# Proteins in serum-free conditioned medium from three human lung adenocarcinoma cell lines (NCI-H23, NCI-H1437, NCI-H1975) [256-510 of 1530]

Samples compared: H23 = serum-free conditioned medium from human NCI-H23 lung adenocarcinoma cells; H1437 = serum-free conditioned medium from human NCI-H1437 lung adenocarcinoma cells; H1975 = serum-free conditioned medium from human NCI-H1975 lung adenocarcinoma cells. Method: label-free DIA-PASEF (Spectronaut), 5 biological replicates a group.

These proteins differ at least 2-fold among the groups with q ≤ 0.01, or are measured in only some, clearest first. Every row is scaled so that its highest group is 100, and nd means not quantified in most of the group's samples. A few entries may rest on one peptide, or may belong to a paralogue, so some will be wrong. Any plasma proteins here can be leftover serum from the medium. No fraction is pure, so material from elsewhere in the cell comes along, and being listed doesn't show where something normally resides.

gene	protein	H23	H1437	H1975
ZNF428	Zinc finger protein 428	100	14	22
MESD	LRP chaperone MESD	23	100	22
GLCE	D-glucuronyl C5-epimerase	13	100	33
TST	Thiosulfate sulfurtransferase	11	100	51
UBE2C	Ubiquitin-conjugating enzyme E2 C	100	14	45
PTMS	Parathymosin	100	13	32
RNASET2	Ribonuclease T2	9	100	60
GSR	Glutathione reductase, mitochondrial	21	100	33
DSC2	Desmocollin-2	5	40	100
DDAH2	Putative hydrolase DDAH2	100	18	38
ADAM15	Disintegrin and metalloproteinase domain-containing protein 15	8	100	23
TTLL12	Tubulin--tyrosine ligase-like protein 12	22	75	100
CPM	Carboxypeptidase M	10	100	45
EPB41L2	Band 4.1-like protein 2	58	18	100
RAB6B	Ras-related protein Rab-6B	17	100	11
GALNT6	Polypeptide N-acetylgalactosaminyltransferase 6	7	100	48
APLP2	Amyloid beta precursor like protein 2	13	100	66
COL7A1	Collagen alpha-1(VII) chain	nd	9	100
GPC6	Glypican-6	10	nd	100
GAA	Lysosomal alpha-glucosidase	11	100	36
CPD	Carboxypeptidase D	15	100	100
LSR	Lipolysis-stimulated lipoprotein receptor	8	93	100
NQO2	Ribosyldihydronicotinamide dehydrogenase [quinone]	35	100	12
TIMP2	Metalloproteinase inhibitor 2	7	63	100
UBE2G1	Ubiquitin-conjugating enzyme E2 G1	100	15	30
CSRP2	Cysteine and glycine-rich protein 2	100	nd	14
HS6ST2	Heparan-sulfate 6-O-sulfotransferase 2	10	100	20
CSTB	Cystatin-B	18	33	100
NXN	Nucleoredoxin	83	15	100
CTNNA1	Catenin alpha-1	26	82	100
IL1RAP	Interleukin-1 receptor accessory protein	9	42	100
TMEM132A	Transmembrane protein 132A	13	100	51
ECHDC3	Enoyl-CoA hydratase domain-containing protein 3, mitochondrial	22	100	15
SCG2	Secretogranin-2	100	nd	6
PLOD3	Multifunctional procollagen lysine hydroxylase and glycosyltransferase LH3	15	40	100
CPNE1	Copine-1	100	23	36
HYOU1	Hypoxia up-regulated protein 1	34	100	20
ARPIN	Arpin	21	100	55
SHPK	Sedoheptulokinase	71	14	100
CMBL	Carboxymethylenebutenolidase homolog	25	100	21
HEBP2	Heme-binding protein 2	23	100	65
ACP5	Tartrate-resistant acid phosphatase type 5	nd	11	100
TNS3	Tensin-3	18	74	100
PKP3	Plakophilin-3	17	68	100
PSMB9	Proteasome subunit beta type-9	80	17	100
NIBAN2	Protein Niban 2	24	65	100
GSTP1	Glutathione S-transferase P	100	19	87
CCN2	CCN family member 2	100	20	31
DCXR	L-xylulose reductase	21	100	33
SLC44A2	Choline transporter-like protein 2	16	73	100
UAP1	UDP-N-acetylhexosamine pyrophosphorylase	100	23	95
LRP5	Low-density lipoprotein receptor-related protein 5	16	100	15
SUMF1	Formylglycine-generating enzyme	15	81	100
BLM	RecQ-like DNA helicase BLM	100	15	26
UBLCP1	Ubiquitin-like domain-containing CTD phosphatase 1	100	23	52
DDAH1	N(G),N(G)-dimethylarginine dimethylaminohydrolase 1	51	100	19
INF2	Inverted formin-2	18	70	100
P4HB	Protein disulfide-isomerase	21	100	30
FASN	Fatty acid synthase	22	100	52
GALNT10	Polypeptide N-acetylgalactosaminyltransferase 10	10	59	100
EDIL3	EGF-like repeat and discoidin I-like domain-containing protein 3	6	nd	100
PPL	Periplakin	17	100	51
SLC38A10	Solute carrier family 38 member 10	11	100	61
ADM	Pro-adrenomedullin	100	18	14
EHD4	EH domain-containing protein 4	21	90	100
RIDA	2-iminobutanoate/2-iminopropanoate deaminase	23	100	51
AKR1B1	Aldo-keto reductase family 1 member B1	27	100	81
SPAG7	Sperm-associated antigen 7	100	19	40
RMDN3	Regulator of microtubule dynamics protein 3	23	100	23
CCN3	CCN family member 3	11	7	100
EHMT2	Histone-lysine N-methyltransferase EHMT2	100	37	14
GPC1	Glypican-1	13	100	85
AGRN	Agrin	7	48	100
CAP1	Adenylyl cyclase-associated protein 1	100	23	39
POGLUT3	Protein O-glucosyltransferase 3	10	100	45
ZNF185	Zinc finger protein 185	22	32	100
ALDH1A3	Retinaldehyde dehydrogenase 3	18	100	37
EML4	Echinoderm microtubule-associated protein-like 4	100	31	27
CD44	CD44 antigen	22	41	100
FKBP10	Peptidyl-prolyl cis-trans isomerase FKBP10	29	100	23
TCN1	Transcobalamin-1	nd	13	100
NUDT2	Bis(5'-nucleosyl)-tetraphosphatase [asymmetrical]	25	92	100
ARRB1	Beta-arrestin-1	36	100	19
BID	BH3-interacting domain death agonist	12	100	32
TACC2	Transforming acidic coiled-coil-containing protein 2	23	100	43
GGPS1	Geranylgeranyl pyrophosphate synthase	18	100	40
PUDP	Pseudouridine-5'-phosphatase	19	67	100
BCAR1	Breast cancer anti-estrogen resistance protein 1	22	63	100
STUB1	E3 ubiquitin-protein ligase CHIP	24	65	100
NHERF2	Na(+)/H(+) exchange regulatory cofactor NHE-RF2	26	100	36
SLC44A1	Choline transporter-like protein 1	14	100	43
SLC3A2	Amino acid transporter heavy chain SLC3A2	17	100	48
TPMT	Thiopurine S-methyltransferase	24	82	100
PTS	6-pyruvoyl tetrahydrobiopterin synthase	14	100	nd
RSF1	Remodeling and spacing factor 1	100	41	22
METAP2	Methionine aminopeptidase 2	100	53	23
MB	Myoglobin	13	99	100
NAGK	N-acetyl-D-glucosamine kinase	71	23	100
BACC1	BPTF-associated chromatin complex component 1	100	14	54
BASP1	Brain acid soluble protein 1	85	28	100
PEG10	Retrotransposon-derived protein PEG10	13	nd	100
PDGFB	Platelet-derived growth factor subunit B	12	20	100
ANPEP	Aminopeptidase N	10	nd	100
RECQL	ATP-dependent DNA helicase Q1	100	26	28
TAGLN2	Transgelin-2	100	29	46
ADPRS	ADP-ribosylhydrolase ARH3	100	26	53
SDF2	Stromal cell-derived factor 2	17	100	26
ENG	Endoglin	nd	13	100
SPATS2L	SPATS2-like protein	18	nd	100
WARS1	Tryptophan--tRNA ligase, cytoplasmic	28	52	100
EPPK1	Epiplakin	21	100	27
TPM2	Tropomyosin beta chain	100	21	21
NOTCH3	Neurogenic locus notch homolog protein 3	11	100	42
EPHB4	Ephrin type-B receptor 4	22	75	100
MCRIP1	Mapk-regulated corepressor-interacting protein 1	100	18	27
CTSB	Cathepsin B	16	75	100
CAV1	Caveolin-1	16	20	100
CYB5R2	NADH-cytochrome b5 reductase 2	100	25	17
MAL2	Protein MAL2	9	100	27
TNFRSF12A	Tumor necrosis factor receptor superfamily member 12A	15	16	100
CD55	Complement decay-accelerating factor	12	100	54
THBS1	Thrombospondin-1	11	100	59
DCBLD1	Discoidin, CUB and LCCL domain-containing protein 1	16	100	51
BLVRB	Flavin reductase (NADPH)	23	100	37
SUMO1	Small ubiquitin-related modifier 1	100	24	41
PSMB10	Proteasome subunit beta type-10	17	22	100
CA12	Carbonic anhydrase 12	nd	100	22
IGFBP7	Insulin-like growth factor-binding protein 7	100	68	12
APRT	Adenine phosphoribosyltransferase	27	100	82
GNAI2	Guanine nucleotide-binding protein G(i) subunit alpha-2	20	27	100
C3	Complement C3	17	100	13
DSG2	Desmoglein-2	24	72	100
ACSL4	Long-chain-fatty-acid--CoA ligase 4	22	19	100
HEXB	Beta-hexosaminidase subunit beta	17	100	87
ENDOD1	Endonuclease domain-containing 1 protein	12	100	51
UCHL1	Ubiquitin carboxyl-terminal hydrolase isozyme L1	61	100	8
NNMT	Nicotinamide N-methyltransferase	31	100	20
PROS1	Vitamin K-dependent protein S	9	26	100
PCSK1N	ProSAAS	44	7	100
LTBP2	Latent-transforming growth factor beta-binding protein 2	11	14	100
HMOX2	Heme oxygenase 2	25	100	69
OLFML2A	Olfactomedin-like protein 2A	9	14	100
S100A4	Protein S100-A4	10	100	nd
PPIL4	Peptidyl-prolyl cis-trans isomerase-like 4	100	25	41
AURKA	Aurora kinase A	100	28	15
TPD52L1	Tumor protein D53	21	100	26
LDLR	Low-density lipoprotein receptor	35	23	100
ACO1	Cytoplasmic aconitate hydratase	26	99	100
OAT	Ornithine aminotransferase, mitochondrial	20	100	48
CCS	Copper chaperone for superoxide dismutase	24	56	100
LGALS8	Galectin-8	18	100	35
CAVIN1	Caveolae-associated protein 1	40	17	100
DKK1	Dickkopf-related protein 1	14	44	100
NHERF1	Na(+)/H(+) exchange regulatory cofactor NHE-RF1	30	100	41
SARS1	Serine--tRNA ligase, cytoplasmic	100	37	27
PPP1R9B	Neurabin-2	100	58	22
EPB41L1	Band 4.1-like protein 1	16	100	47
C1QTNF1	Complement C1q tumor necrosis factor-related protein 1	100	13	28
COQ9	Ubiquinone biosynthesis protein COQ9, mitochondrial	19	100	15
NAGPA	N-acetylglucosamine-1-phosphodiester alpha-N-acetylglucosaminidase	22	100	57
LRATD2	Protein LRATD2	17	100	50
NRP2	Neuropilin-2	14	25	100
TGM2	Protein-glutamine gamma-glutamyltransferase 2	52	100	25
IRS2	Insulin receptor substrate 2	nd	100	8
AHNAK2	Protein AHNAK2	37	21	100
DPP9	Dipeptidyl peptidase 9	100	31	85
MAN2A1	Alpha-mannosidase 2	16	100	100
NOP56	Nucleolar protein 56	23	100	21
STMN1	Stathmin	100	25	24
YWHAH	14-3-3 protein eta	41	30	100
MPZL1	Myelin protein zero-like protein 1	19	100	21
IDH2	Isocitrate dehydrogenase [NADP], mitochondrial	19	100	31
HMGCS1	Hydroxymethylglutaryl-CoA synthase, cytoplasmic	23	76	100
EFNB2	Ephrin-B2	16	nd	100
LAMB2	Laminin subunit beta-2	9	49	100
FLAD1	FAD synthase	35	100	25
C11orf54	Ester hydrolase C11orf54	100	23	32
CD109	CD109 antigen	13	43	100
SPOCK1	Testican-1	14	nd	100
B4GAT1	Beta-1,4-glucuronyltransferase 1	11	100	42
SERPINB7	Serpin B7	11	42	100
TYMS	Thymidylate synthase	100	13	28
UBE2S	Ubiquitin-conjugating enzyme E2 S	87	25	100
PPM1B	Protein phosphatase 1B	100	51	27
NTN4	Netrin-4	nd	100	31
PLIN3	Perilipin-3	34	25	100
HS6ST1	Heparan-sulfate 6-O-sulfotransferase 1	13	100	18
CCN5	CCN family member 5	14	75	100
THBS3	Thrombospondin-3	44	9	100
PGM2L1	Glucose 1,6-bisphosphate synthase	29	30	100
STAT3	Signal transducer and activator of transcription 3	100	25	55
CSF1	Macrophage colony-stimulating factor 1	16	54	100
ADK	Adenosine kinase	30	72	100
NCOA7	Nuclear receptor coactivator 7	100	31	16
HK1	Hexokinase-1	27	100	80
CD99	CD99 antigen	16	100	51
FAM50A	Protein FAM50A	100	28	43
DBNL	Drebrin-like protein	42	31	100
EFNA5	Ephrin-A5	14	100	63
IGF2BP2	Insulin-like growth factor 2 mRNA-binding protein 2	25	24	100
GGH	Gamma-glutamyl hydrolase	12	100	35
LOXL2	Lysyl oxidase homolog 2	12	35	100
CKMT1A	Creatine kinase U-type, mitochondrial	54	100	16
DFFA	DNA fragmentation factor subunit alpha	100	25	66
SBDS	Ribosome maturation protein SBDS	33	37	100
MPST	3-mercaptopyruvate sulfurtransferase	22	100	80
BCAP31	B-cell receptor-associated protein 31	100	90	26
CRK	Adapter molecule crk	100	25	61
SRGN	Serglycin	50	100	11
CBR3	Carbonyl reductase [NADPH] 3	28	100	39
WIPF1	WAS/WASL-interacting protein family member 1	20	100	nd
BST1	ADP-ribosyl cyclase/cyclic ADP-ribose hydrolase 2	nd	21	100
DSP	Desmoplakin	28	91	100
NECTIN1	Nectin-1	23	100	36
DBN1	Drebrin	100	30	75
PEA15	Astrocytic phosphoprotein PEA-15	80	27	100
YJU2	Splicing factor YJU2	100	23	47
MFGE8	Lactadherin	12	20	100
CNDP2	Cytosolic non-specific dipeptidase	100	27	96
VWA1	von Willebrand factor A domain-containing protein 1	15	100	85
ANXA7	Annexin A7	26	55	100
BCL2L13	Bcl-2-like protein 13	26	43	100
ETFA	Electron transfer flavoprotein subunit alpha, mitochondrial	19	100	24
B4GALT5	Beta-1,4-galactosyltransferase 5	14	44	100
FAH	Fumarylacetoacetase	26	100	61
GSTK1	Glutathione S-transferase kappa 1	22	57	100
CTNNB1	Catenin beta-1	28	52	100
CAB39	Calcium-binding protein 39	31	56	100
ITGA5	Integrin alpha-5	51	23	100
CTSF	Cathepsin F	14	100	25
LMCD1	LIM and cysteine-rich domains protein 1	24	51	100
STOM	Stomatin	23	90	100
CAPN2	Calpain-2 catalytic subunit	28	87	100
GCHFR	GTP cyclohydrolase 1 feedback regulatory protein	88	100	14
SCARB1	Scavenger receptor class B member 1	19	100	45
MCAM	Cell surface glycoprotein MUC18	100	28	79
THSD4	Thrombospondin type-1 domain-containing protein 4	42	100	23
CADM4	Cell adhesion molecule 4	35	100	20
C12orf57	Protein C10	100	39	30
DNAJC1	DnaJ homolog subfamily C member 1	18	100	36
LPP	Lipoma-preferred partner	31	100	64
STXBP2	Syntaxin-binding protein 2	41	29	100
KIF23	Kinesin-like protein KIF23	16	100	48
TNFRSF21	Tumor necrosis factor receptor superfamily member 21	17	32	100
GPRC5A	Retinoic acid-induced protein 3	31	100	23
GALNT12	Polypeptide N-acetylgalactosaminyltransferase 12	18	50	100
ANP32E	Acidic leucine-rich nuclear phosphoprotein 32 family member E	100	100	29
TIMM8A	Mitochondrial import inner membrane translocase subunit Tim8 A	100	21	15
RRM2B	Ribonucleoside-diphosphate reductase subunit M2 B	100	nd	21
GPX4	Phospholipid hydroperoxide glutathione peroxidase GPX4	42	19	100
GOLIM4	Golgi integral membrane protein 4	20	100	68
VCPIP1	Deubiquitinating protein VCPIP1	29	29	100
VEGFA	Vascular endothelial growth factor A, long form	15	68	100
HIP1	Huntingtin-interacting protein 1	25	46	100
SPAG9	C-Jun-amino-terminal kinase-interacting protein 4	73	33	100